Proteome of the aortic arch across age groups in female rhesus macaques (Macaca mulatta)

Aortic arch tissue was taken from female rhesus macaques at four life stages: juvenile (about 3 years), young adult (7–8 years), middle-aged (14 years) and elderly (23–27 years). Proteins were measured by label-free data-independent acquisition mass spectrometry, so each protein's level can be followed across age. The study was part of a multi-tissue survey of primate aging.

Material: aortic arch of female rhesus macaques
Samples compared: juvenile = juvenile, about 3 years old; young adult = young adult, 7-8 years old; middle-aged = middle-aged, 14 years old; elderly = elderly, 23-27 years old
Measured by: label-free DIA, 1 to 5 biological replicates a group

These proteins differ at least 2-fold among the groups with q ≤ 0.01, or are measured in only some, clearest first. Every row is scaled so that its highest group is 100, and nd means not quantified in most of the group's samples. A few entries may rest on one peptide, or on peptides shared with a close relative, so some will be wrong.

id	name	juvenile	young adult	middle-aged	elderly
APCS	Pentraxin family member	1	6	22	100
PTPN21	Tyrosine-protein phosphatase non-receptor type	59	nd	<1	100
PTPN2	Tyrosine-protein phosphatase non-receptor type	1	5	9	100
SOST	Sclerostin	1	6	15	100
ACAN	Aggrecan core protein	<1	2	6	100
TIMP3	Metalloproteinase inhibitor 3	3	5	10	100
C9	Complement component C9	2	8	15	100
COL8A1	Collagen type VIII alpha 1 chain	2	5	21	100
GNE	Bifunctional UDP-N-acetylglucosamine 2-epimerase/N-acetylmannosamine kinase	2	2	100	1
VTN	Vitronectin	3	10	14	100
C6	Complement component C6	4	11	16	100
PALM	Paralemmin-1	75	100	2	58
HTRA1	Serine protease HTRA1	4	11	11	100
APOE	Apolipoprotein E	4	10	14	100
CRMP1	Dihydropyrimidinase-related protein 1	100	61	3	7
MFGE8	Lactadherin isoform a	4	11	11	100
EGK_16447	Complement component C7	5	11	10	100
C5	Complement C5	5	12	13	100
C1QTNF5	Complement C1q tumor necrosis factor-related protein 5	9	13	28	100
F7E345		4	12	10	100
CLU	Clusterin	7	16	30	100
BMPR2	Bone morphogenetic protein receptor type-2	16	17	3	100
TNFRSF11B	Tumor necrosis factor receptor superfamily member 11B	4	7	7	100
A0A1D5Q7M1		7	14	20	100
A0N065	Coagulation factor X	9	11	7	100
EGK_11230	C1q domain-containing protein	nd	4	24	100
EGK_05680	Fibulin-7	8	18	14	100
CSRP2	Cysteine and glycine-rich protein 2	8	15	40	100
A0A1D5Q3Z5		13	18	27	100
LECT2	Leukocyte cell-derived chemotaxin-2	5	13	22	100
LTBP1	Latent-transforming growth factor beta-binding protein 1	11	23	25	100
C8A	Complement C8 alpha chain	9	17	19	100
EGK_17365	Carbohydrate sulfotransferase	9	27	43	100
CFHR2	Complement factor H related 5	5	10	16	100
A0A1D5QHZ2		15	14	100	11
A0A1D5RJI9		11	24	31	100
C12H2orf76	Chromosome 12 C2orf76 homolog	99	100	10	81
G7NEN3		23	26	13	100
SULF2	Arylsulfatase	42	42	7	100
AKR1B10	Aldo-keto reductase family 1 member B10	8	12	14	100
C8B	Complement component C8 beta chain	10	19	11	100
APOA4	Apolipoprotein A-IV	10	16	34	100
A0A1D5Q0U1		9	23	30	100
INPP5F	Inositol polyphosphate-5-phosphatase F	26	49	7	100
EGK_16061	Bardet-Biedl syndrome 7 protein homolog	8	19	11	100
ITLN1	Intelectin 1	8	8	15	100
A8CZ27	Coagulation factor IX	10	23	36	100
ITM2B	Integral membrane protein 2	18	24	18	100
EGK_16678	Stabilin-1	28	32	18	100
TGFB1	Transforming growth factor beta	14	20	31	100
EGK_01890	Sulfhydryl oxidase	11	25	35	100
PTPRS	Receptor-type tyrosine-protein phosphatase S	37	46	10	100
THSD4	Thrombospondin type-1 domain-containing protein 4	12	36	39	100
SLPI	WAP four-disulfide core domain protein 5	nd	10	20	100
BMP1	Metalloendopeptidase	18	38	8	100
CCDC3	Coiled-coil domain containing 3	11	22	55	100
ITM2C	Integral membrane protein 2	11	32	27	100
A0A1D5QAV9		13	20	26	100
EGK_16655	DNA repair protein XRCC4	14	14	100	14
LTBP3	Latent-transforming growth factor beta-binding protein 3	18	36	45	100
PTP4A1	protein-tyrosine-phosphatase	97	82	17	100
A0A1D5QQR2		16	15	13	100
EGK_01828	Sushi domain-containing protein	16	25	20	100
ADAMTSL3	ADAMTS like 3	19	30	21	100
ADAMDEC1	ADAM like decysin 1	13	26	nd	100
OAF	Out at first protein homolog	18	24	38	100
EGK_08321	Vitronectin	13	30	40	100
B4GALT1	Beta-1,4-galactosyltransferase	26	37	14	100
MGAT1	Alpha-1,3-mannosyl-glycoprotein 2-beta-N-acetylglucosaminyltransferase	18	24	31	100
EGK_15524	Thrombospondin-2	14	16	23	100
CRP	Pentraxin family member	15	20	36	100
F7F8K7		100	65	69	17
PCOLCE2	Procollagen C-endopeptidase enhancer 2	16	24	21	100
FN1	Fibronectin	25	53	60	100
TBCE	Tubulin-specific chaperone E	18	18	100	18
EGK_10308	procollagen galactosyltransferase	100	92	21	100
SCRN2	Secernin-2	20	27	nd	100
RNASE4	Ribonuclease 4	22	28	37	100
IGFBP5	Insulin-like growth factor-binding protein 5	22	40	43	100
DIPK2A	Divergent protein kinase domain 2A	25	32	23	100
CCDC80	Coiled-coil domain-containing protein 80	27	25	29	100
IGFBP2	Insulin-like growth factor-binding protein 2	29	41	57	100
F6VD19		32	30	44	100
ANTXR2	Anthrax toxin receptor	29	41	32	100
F6W6B2	Ig-like domain-containing protein	nd	29	72	100
CNTN1	Contactin-1	31	53	100	66
F6Y4T3		72	67	100	31
A0A1D5QTJ7		33	33	54	100
TPBG	Trophoblast glycoprotein	38	43	37	100
F6R8Q0		39	42	99	100
SYPL1	Synaptophysin like 1	39	62	44	100

Most proteins that vary peak in the elderly group. These include plasma-derived proteins that accumulate in the aging vessel wall, such as serum amyloid P (APCS), complement C5, C6, C7 and C9, vitronectin, clusterin and apolipoprotein E, along with matrix regulators such as TIMP3, HTRA1, collagen VIII, TGF-beta 1 and LTBP3. The middle-aged group is a single animal, so proteins that peak only there may reflect that individual, and part of the plasma-protein signal may come from blood retained in the tissue.